Title: Human iPSCs and iPSC-derived 3D neural stem cell spheroids with and without repeated bisphenol A exposure: proteome profile (rows 1–137 of 548)

Human induced pluripotent stem cells were turned into neural stem cells over 21 days as 3D spheroids. Neural induction used dual SMAD inhibition, meaning small-molecule blockade of BMP and TGF-beta/activin signalling. During the induction, spheroids were dosed repeatedly with bisphenol A at 0.01, 0.1 or 1 µM, or with a DMSO vehicle. Bisphenol A is a plastics monomer and weak estrogen-receptor agonist that is suspected of disturbing brain development.

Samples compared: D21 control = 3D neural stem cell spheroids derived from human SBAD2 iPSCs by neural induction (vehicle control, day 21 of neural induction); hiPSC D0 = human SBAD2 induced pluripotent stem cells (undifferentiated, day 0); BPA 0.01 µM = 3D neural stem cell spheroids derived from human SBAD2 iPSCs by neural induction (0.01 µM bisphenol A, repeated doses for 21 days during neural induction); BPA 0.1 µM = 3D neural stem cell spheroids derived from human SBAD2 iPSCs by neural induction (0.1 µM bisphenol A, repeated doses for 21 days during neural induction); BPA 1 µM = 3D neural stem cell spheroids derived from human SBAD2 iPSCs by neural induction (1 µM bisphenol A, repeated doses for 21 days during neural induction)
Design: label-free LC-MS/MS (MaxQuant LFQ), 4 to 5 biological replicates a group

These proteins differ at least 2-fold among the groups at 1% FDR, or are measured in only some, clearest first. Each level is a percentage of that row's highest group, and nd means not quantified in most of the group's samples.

L1TD1: D21 control = <1, hiPSC D0 = 100, BPA 0.01 µM = <1, BPA 0.1 µM = <1, BPA 1 µM = <1; FABP7: D21 control = 63, hiPSC D0 = 2, BPA 0.01 µM = 100, BPA 0.1 µM = 98, BPA 1 µM = 91; CLU: D21 control = 96, hiPSC D0 = 2, BPA 0.01 µM = 89, BPA 0.1 µM = 97, BPA 1 µM = 100; DNMT3B: D21 control = 2, hiPSC D0 = 100, BPA 0.01 µM = 2, BPA 0.1 µM = <1, BPA 1 µM = 2; MDN1: D21 control = 2, hiPSC D0 = 100, BPA 0.01 µM = <1, BPA 0.1 µM = <1, BPA 1 µM = <1; LDHA: D21 control = 4, hiPSC D0 = 100, BPA 0.01 µM = 4, BPA 0.1 µM = 4, BPA 1 µM = 4; MACROH2A2: D21 control = 100, hiPSC D0 = 7, BPA 0.01 µM = 96, BPA 0.1 µM = 87, BPA 1 µM = 91; RRBP1: D21 control = 2, hiPSC D0 = 100, BPA 0.01 µM = 3, BPA 0.1 µM = 3, BPA 1 µM = 1; ANXA2/ANXA2P2: D21 control = 10, hiPSC D0 = 100, BPA 0.01 µM = 2, BPA 0.1 µM = 1, BPA 1 µM = 3; KRT18: D21 control = 6, hiPSC D0 = 100, BPA 0.01 µM = 8, BPA 0.1 µM = 8, BPA 1 µM = 10; SYNE2: D21 control = 84, hiPSC D0 = 2, BPA 0.01 µM = 74, BPA 0.1 µM = 100, BPA 1 µM = 74; KRT8: D21 control = 9, hiPSC D0 = 100, BPA 0.01 µM = 9, BPA 0.1 µM = 11, BPA 1 µM = 10; KRT19: D21 control = 2, hiPSC D0 = 100, BPA 0.01 µM = 5, BPA 0.1 µM = 6, BPA 1 µM = 3; DDX21: D21 control = 6, hiPSC D0 = 100, BPA 0.01 µM = 6, BPA 0.1 µM = 6, BPA 1 µM = 6; DDAH2: D21 control = 100, hiPSC D0 = 8, BPA 0.01 µM = 83, BPA 0.1 µM = 74, BPA 1 µM = 77; MAP2: D21 control = 100, hiPSC D0 = 5, BPA 0.01 µM = 86, BPA 0.1 µM = 78, BPA 1 µM = 82; RSL1D1: D21 control = 5, hiPSC D0 = 100, BPA 0.01 µM = 6, BPA 0.1 µM = 3, BPA 1 µM = 4.
UGP2: D21 control = 11, hiPSC D0 = 100, BPA 0.01 µM = 12, BPA 0.1 µM = 11, BPA 1 µM = 10; NLN: D21 control = 13, hiPSC D0 = 100, BPA 0.01 µM = 13, BPA 0.1 µM = 12, BPA 1 µM = 11; TMSB15B/TMSB15A: D21 control = 100, hiPSC D0 = 10, BPA 0.01 µM = 83, BPA 0.1 µM = 96, BPA 1 µM = 85; SLC7A5: D21 control = 13, hiPSC D0 = 100, BPA 0.01 µM = 12, BPA 0.1 µM = 13, BPA 1 µM = 10; AASS: D21 control = 10, hiPSC D0 = 100, BPA 0.01 µM = 11, BPA 0.1 µM = 12, BPA 1 µM = 13; SLC3A2: D21 control = 11, hiPSC D0 = 100, BPA 0.01 µM = 14, BPA 0.1 µM = 15, BPA 1 µM = 13; DPPA4: D21 control = nd, hiPSC D0 = 100, BPA 0.01 µM = 5, BPA 0.1 µM = 4, BPA 1 µM = nd; GNS: D21 control = 100, hiPSC D0 = 11, BPA 0.01 µM = 90, BPA 0.1 µM = 85, BPA 1 µM = 82; CALD1: D21 control = 14, hiPSC D0 = 100, BPA 0.01 µM = 15, BPA 0.1 µM = 14, BPA 1 µM = 15; PODXL: D21 control = 4, hiPSC D0 = 100, BPA 0.01 µM = 5, BPA 0.1 µM = 7, BPA 1 µM = 7; EPB41: D21 control = 100, hiPSC D0 = 13, BPA 0.01 µM = 93, BPA 0.1 µM = 91, BPA 1 µM = 95; NOVA2: D21 control = 91, hiPSC D0 = 16, BPA 0.01 µM = 90, BPA 0.1 µM = 100, BPA 1 µM = 100; TJP2: D21 control = 5, hiPSC D0 = 100, BPA 0.01 µM = nd, BPA 0.1 µM = 3, BPA 1 µM = 3; C11orf98: D21 control = 13, hiPSC D0 = 100, BPA 0.01 µM = 12, BPA 0.1 µM = 12, BPA 1 µM = nd; APOE: D21 control = 3, hiPSC D0 = 100, BPA 0.01 µM = nd, BPA 0.1 µM = nd, BPA 1 µM = nd; VCL: D21 control = 22, hiPSC D0 = 100, BPA 0.01 µM = 22, BPA 0.1 µM = 21, BPA 1 µM = 20; RPL7A: D21 control = 19, hiPSC D0 = 100, BPA 0.01 µM = 21, BPA 0.1 µM = 19, BPA 1 µM = 21.
OAT: D21 control = 14, hiPSC D0 = 100, BPA 0.01 µM = 16, BPA 0.1 µM = 16, BPA 1 µM = 15; ALDH6A1: D21 control = 87, hiPSC D0 = 13, BPA 0.01 µM = 91, BPA 0.1 µM = 93, BPA 1 µM = 100; DCXR: D21 control = 91, hiPSC D0 = 12, BPA 0.01 µM = 97, BPA 0.1 µM = 73, BPA 1 µM = 100; CBR1: D21 control = 12, hiPSC D0 = 100, BPA 0.01 µM = 5, BPA 0.1 µM = 10, BPA 1 µM = 8; PAWR: D21 control = 9, hiPSC D0 = 100, BPA 0.01 µM = 9, BPA 0.1 µM = 9, BPA 1 µM = 9; CRMP1: D21 control = 100, hiPSC D0 = 24, BPA 0.01 µM = 89, BPA 0.1 µM = 92, BPA 1 µM = 92; MYBBP1A: D21 control = nd, hiPSC D0 = 100, BPA 0.01 µM = 16, BPA 0.1 µM = 5, BPA 1 µM = 5; MAP1B: D21 control = 100, hiPSC D0 = 22, BPA 0.01 µM = 83, BPA 0.1 µM = 86, BPA 1 µM = 82; PLS3: D21 control = 13, hiPSC D0 = 100, BPA 0.01 µM = 4, BPA 0.1 µM = 4, BPA 1 µM = 4; NOP2: D21 control = 7, hiPSC D0 = 100, BPA 0.01 µM = 15, BPA 0.1 µM = 14, BPA 1 µM = 13; YBX3: D21 control = nd, hiPSC D0 = 100, BPA 0.01 µM = nd, BPA 0.1 µM = 10, BPA 1 µM = nd; SLC1A5: D21 control = nd, hiPSC D0 = 100, BPA 0.01 µM = 10, BPA 0.1 µM = nd, BPA 1 µM = nd; RPL18: D21 control = 12, hiPSC D0 = 100, BPA 0.01 µM = 14, BPA 0.1 µM = 11, BPA 1 µM = 13; CBS: D21 control = 22, hiPSC D0 = 100, BPA 0.01 µM = 21, BPA 0.1 µM = 22, BPA 1 µM = 24; F11R: D21 control = 13, hiPSC D0 = 100, BPA 0.01 µM = 14, BPA 0.1 µM = 12, BPA 1 µM = 12; NES: D21 control = 100, hiPSC D0 = 22, BPA 0.01 µM = 78, BPA 0.1 µM = 89, BPA 1 µM = 86; TFRC: D21 control = 22, hiPSC D0 = 100, BPA 0.01 µM = 24, BPA 0.1 µM = 23, BPA 1 µM = 22.
BOP1: D21 control = 9, hiPSC D0 = 100, BPA 0.01 µM = 10, BPA 0.1 µM = 10, BPA 1 µM = 9; ACO1: D21 control = 100, hiPSC D0 = 9, BPA 0.01 µM = 73, BPA 0.1 µM = 59, BPA 1 µM = 51; IDH2: D21 control = 94, hiPSC D0 = 20, BPA 0.01 µM = 99, BPA 0.1 µM = 100, BPA 1 µM = 99; NOL6: D21 control = 13, hiPSC D0 = 100, BPA 0.01 µM = 9, BPA 0.1 µM = nd, BPA 1 µM = 11; AKR7A2: D21 control = 100, hiPSC D0 = 17, BPA 0.01 µM = 93, BPA 0.1 µM = 94, BPA 1 µM = 95; DDX27: D21 control = 22, hiPSC D0 = 100, BPA 0.01 µM = 14, BPA 0.1 µM = 7, BPA 1 µM = 14; CRABP1: D21 control = 100, hiPSC D0 = 9, BPA 0.01 µM = 37, BPA 0.1 µM = 47, BPA 1 µM = 48; ZC3HAV1: D21 control = 23, hiPSC D0 = 100, BPA 0.01 µM = 15, BPA 0.1 µM = 13, BPA 1 µM = nd; DUT: D21 control = 23, hiPSC D0 = 100, BPA 0.01 µM = 26, BPA 0.1 µM = 29, BPA 1 µM = 26; TUBB3: D21 control = 100, hiPSC D0 = 19, BPA 0.01 µM = 71, BPA 0.1 µM = 78, BPA 1 µM = 80; PRDX2: D21 control = 100, hiPSC D0 = 30, BPA 0.01 µM = 91, BPA 0.1 µM = 87, BPA 1 µM = 85; SNAP23: D21 control = 18, hiPSC D0 = 100, BPA 0.01 µM = 16, BPA 0.1 µM = 21, BPA 1 µM = 19; RPL8: D21 control = 25, hiPSC D0 = 100, BPA 0.01 µM = 28, BPA 0.1 µM = 29, BPA 1 µM = 32; VIM: D21 control = 100, hiPSC D0 = 20, BPA 0.01 µM = 73, BPA 0.1 µM = 80, BPA 1 µM = 80; MTHFD2: D21 control = 16, hiPSC D0 = 100, BPA 0.01 µM = 20, BPA 0.1 µM = 21, BPA 1 µM = 14; PHPT1: D21 control = 95, hiPSC D0 = 22, BPA 0.01 µM = 100, BPA 0.1 µM = 96, BPA 1 µM = 98; CMPK1: D21 control = 91, hiPSC D0 = 24, BPA 0.01 µM = 92, BPA 0.1 µM = 84, BPA 1 µM = 100.
KIF5C: D21 control = 100, hiPSC D0 = 26, BPA 0.01 µM = 93, BPA 0.1 µM = 94, BPA 1 µM = 99; CHTOP: D21 control = 22, hiPSC D0 = 100, BPA 0.01 µM = 20, BPA 0.1 µM = 24, BPA 1 µM = 30; SDCBP: D21 control = 100, hiPSC D0 = 25, BPA 0.01 µM = 97, BPA 0.1 µM = 91, BPA 1 µM = 96; RPS13: D21 control = 26, hiPSC D0 = 100, BPA 0.01 µM = 28, BPA 0.1 µM = 29, BPA 1 µM = 36; RPL34: D21 control = 15, hiPSC D0 = 100, BPA 0.01 µM = 21, BPA 0.1 µM = 18, BPA 1 µM = 21; KPNA2: D21 control = 25, hiPSC D0 = 100, BPA 0.01 µM = 29, BPA 0.1 µM = 30, BPA 1 µM = 33; HMGB2: D21 control = 98, hiPSC D0 = 25, BPA 0.01 µM = 99, BPA 0.1 µM = 100, BPA 1 µM = 92; CASK: D21 control = 88, hiPSC D0 = 23, BPA 0.01 µM = 100, BPA 0.1 µM = 87, BPA 1 µM = 93; RPL24: D21 control = 21, hiPSC D0 = 100, BPA 0.01 µM = 23, BPA 0.1 µM = 31, BPA 1 µM = 31; GAA: D21 control = 100, hiPSC D0 = 16, BPA 0.01 µM = 74, BPA 0.1 µM = 63, BPA 1 µM = 67; JUP: D21 control = 29, hiPSC D0 = 100, BPA 0.01 µM = 20, BPA 0.1 µM = 34, BPA 1 µM = 26; RPL27: D21 control = 26, hiPSC D0 = 100, BPA 0.01 µM = 28, BPA 0.1 µM = 33, BPA 1 µM = 31; PAFAH1B3: D21 control = 92, hiPSC D0 = 31, BPA 0.01 µM = 95, BPA 0.1 µM = 92, BPA 1 µM = 100; RPL13: D21 control = 25, hiPSC D0 = 100, BPA 0.01 µM = 28, BPA 0.1 µM = 31, BPA 1 µM = 39; VASP: D21 control = 34, hiPSC D0 = 100, BPA 0.01 µM = 27, BPA 0.1 µM = 32, BPA 1 µM = 23; CTSC: D21 control = 29, hiPSC D0 = 100, BPA 0.01 µM = 29, BPA 0.1 µM = 28, BPA 1 µM = 31; RPL14: D21 control = 20, hiPSC D0 = 100, BPA 0.01 µM = 26, BPA 0.1 µM = 22, BPA 1 µM = 29.
RPL19: D21 control = 25, hiPSC D0 = 100, BPA 0.01 µM = 33, BPA 0.1 µM = 34, BPA 1 µM = 37; RPL26: D21 control = 24, hiPSC D0 = 100, BPA 0.01 µM = 26, BPA 0.1 µM = 29, BPA 1 µM = 32; LLGL1: D21 control = 100, hiPSC D0 = 13, BPA 0.01 µM = 81, BPA 0.1 µM = 77, BPA 1 µM = 77; IQGAP1: D21 control = 30, hiPSC D0 = 100, BPA 0.01 µM = 25, BPA 0.1 µM = 25, BPA 1 µM = 24; CNN2: D21 control = 34, hiPSC D0 = 100, BPA 0.01 µM = 37, BPA 0.1 µM = 36, BPA 1 µM = 38; TARS1: D21 control = 32, hiPSC D0 = 100, BPA 0.01 µM = 34, BPA 0.1 µM = 36, BPA 1 µM = 35; HSDL1: D21 control = 100, hiPSC D0 = 28, BPA 0.01 µM = 100, BPA 0.1 µM = 89, BPA 1 µM = 87; RPL7: D21 control = 21, hiPSC D0 = 100, BPA 0.01 µM = 23, BPA 0.1 µM = 22, BPA 1 µM = 23; HINT2: D21 control = 97, hiPSC D0 = 30, BPA 0.01 µM = 100, BPA 0.1 µM = 87, BPA 1 µM = 96; GPHN: D21 control = 100, hiPSC D0 = 26, BPA 0.01 µM = 97, BPA 0.1 µM = 93, BPA 1 µM = 95; RPL27A: D21 control = 33, hiPSC D0 = 100, BPA 0.01 µM = 33, BPA 0.1 µM = 34, BPA 1 µM = 30; PWP2: D21 control = 21, hiPSC D0 = 100, BPA 0.01 µM = 21, BPA 0.1 µM = 21, BPA 1 µM = 17; GNL3: D21 control = 26, hiPSC D0 = 100, BPA 0.01 µM = 22, BPA 0.1 µM = 25, BPA 1 µM = 30; RCN1: D21 control = 100, hiPSC D0 = 33, BPA 0.01 µM = 91, BPA 0.1 µM = 94, BPA 1 µM = 90; CIRBP: D21 control = 100, hiPSC D0 = 25, BPA 0.01 µM = 85, BPA 0.1 µM = 86, BPA 1 µM = 82; IGF2BP2: D21 control = 97, hiPSC D0 = 36, BPA 0.01 µM = 90, BPA 0.1 µM = 100, BPA 1 µM = 98; FLNB: D21 control = 40, hiPSC D0 = 100, BPA 0.01 µM = 38, BPA 0.1 µM = 40, BPA 1 µM = 41.
MOV10: D21 control = 17, hiPSC D0 = 100, BPA 0.01 µM = 23, BPA 0.1 µM = 13, BPA 1 µM = 12; NSF: D21 control = 91, hiPSC D0 = 29, BPA 0.01 µM = 98, BPA 0.1 µM = 100, BPA 1 µM = 97; RPL35: D21 control = 27, hiPSC D0 = 100, BPA 0.01 µM = 24, BPA 0.1 µM = 26, BPA 1 µM = 39; PNP: D21 control = 29, hiPSC D0 = 100, BPA 0.01 µM = 29, BPA 0.1 µM = 28, BPA 1 µM = 28; SMCHD1: D21 control = 90, hiPSC D0 = 23, BPA 0.01 µM = 100, BPA 0.1 µM = 85, BPA 1 µM = 97; CNP: D21 control = 94, hiPSC D0 = 36, BPA 0.01 µM = 88, BPA 0.1 µM = 86, BPA 1 µM = 100; CYCS: D21 control = nd, hiPSC D0 = 100, BPA 0.01 µM = nd, BPA 0.1 µM = 14, BPA 1 µM = nd; RCC2: D21 control = 41, hiPSC D0 = 100, BPA 0.01 µM = 40, BPA 0.1 µM = 41, BPA 1 µM = 39; TAGLN2: D21 control = 29, hiPSC D0 = 100, BPA 0.01 µM = 24, BPA 0.1 µM = 21, BPA 1 µM = 19; TP53BP1: D21 control = 100, hiPSC D0 = 25, BPA 0.01 µM = 93, BPA 0.1 µM = 89, BPA 1 µM = 92; RRS1: D21 control = 24, hiPSC D0 = 100, BPA 0.01 µM = 29, BPA 0.1 µM = 30, BPA 1 µM = 31; MTHFD1L: D21 control = 16, hiPSC D0 = 100, BPA 0.01 µM = 20, BPA 0.1 µM = 17, BPA 1 µM = 15; RPL18A: D21 control = 30, hiPSC D0 = 100, BPA 0.01 µM = 32, BPA 0.1 µM = 29, BPA 1 µM = 37; SLC16A1: D21 control = 34, hiPSC D0 = 100, BPA 0.01 µM = 32, BPA 0.1 µM = 30, BPA 1 µM = 28; ECPAS: D21 control = 24, hiPSC D0 = 100, BPA 0.01 µM = 21, BPA 0.1 µM = 27, BPA 1 µM = 15; TKT: D21 control = 41, hiPSC D0 = 100, BPA 0.01 µM = 40, BPA 0.1 µM = 39, BPA 1 µM = 37; BTF3: D21 control = 29, hiPSC D0 = 100, BPA 0.01 µM = 33, BPA 0.1 µM = 30, BPA 1 µM = 35.
AK4: D21 control = 14, hiPSC D0 = 100, BPA 0.01 µM = nd, BPA 0.1 µM = nd, BPA 1 µM = nd; WDR43: D21 control = 30, hiPSC D0 = 100, BPA 0.01 µM = 38, BPA 0.1 µM = 30, BPA 1 µM = 32; PRKRA: D21 control = 92, hiPSC D0 = 38, BPA 0.01 µM = 95, BPA 0.1 µM = 94, BPA 1 µM = 100; RPL23A: D21 control = 33, hiPSC D0 = 100, BPA 0.01 µM = 35, BPA 0.1 µM = 37, BPA 1 µM = 41; FKBP4: D21 control = 38, hiPSC D0 = 100, BPA 0.01 µM = 40, BPA 0.1 µM = 37, BPA 1 µM = 38; RPS10/RPS10P5: D21 control = 23, hiPSC D0 = 100, BPA 0.01 µM = 29, BPA 0.1 µM = 35, BPA 1 µM = 41; PFN2: D21 control = 100, hiPSC D0 = 30, BPA 0.01 µM = 97, BPA 0.1 µM = 89, BPA 1 µM = 96; PHF6: D21 control = 92, hiPSC D0 = 39, BPA 0.01 µM = 97, BPA 0.1 µM = 94, BPA 1 µM = 100; ZYX: D21 control = 35, hiPSC D0 = 100, BPA 0.01 µM = 34, BPA 0.1 µM = 36, BPA 1 µM = 36; SEC23B: D21 control = nd, hiPSC D0 = 100, BPA 0.01 µM = nd, BPA 0.1 µM = 17, BPA 1 µM = 18; RPL10A: D21 control = 31, hiPSC D0 = 100, BPA 0.01 µM = 34, BPA 0.1 µM = 35, BPA 1 µM = 37; HEATR1: D21 control = 17, hiPSC D0 = 100, BPA 0.01 µM = 14, BPA 0.1 µM = 23, BPA 1 µM = 7; SH3BGRL: D21 control = 100, hiPSC D0 = 31, BPA 0.01 µM = 82, BPA 0.1 µM = 87, BPA 1 µM = 80; RPL17: D21 control = 27, hiPSC D0 = 100, BPA 0.01 µM = 32, BPA 0.1 µM = 33, BPA 1 µM = 35; GNAI2: D21 control = 99, hiPSC D0 = 40, BPA 0.01 µM = 96, BPA 0.1 µM = 100, BPA 1 µM = 98; RPS8: D21 control = 40, hiPSC D0 = 100, BPA 0.01 µM = 43, BPA 0.1 µM = 41, BPA 1 µM = 44; AKAP12: D21 control = 40, hiPSC D0 = 100, BPA 0.01 µM = 41, BPA 0.1 µM = 43, BPA 1 µM = 36.
TYMS: D21 control = 66, hiPSC D0 = 30, BPA 0.01 µM = 95, BPA 0.1 µM = 100, BPA 1 µM = 92.

Pluripotency-associated proteins such as L1TD1, DNMT3B and DPPA4 are highest in the undifferentiated cells and drop to low levels after induction, while neural proteins such as MAP2 and FABP7 rise in all day-21 groups. FABP7 is also higher in each bisphenol A group than in the vehicle control. Keratins 8, 18 and 19 and several ribosomal proteins are more abundant in the stem cells, in line with their epithelial character and high translational activity. All samples derive from a single iPSC line from one donor, so the replicates are repeat cultures rather than different individuals.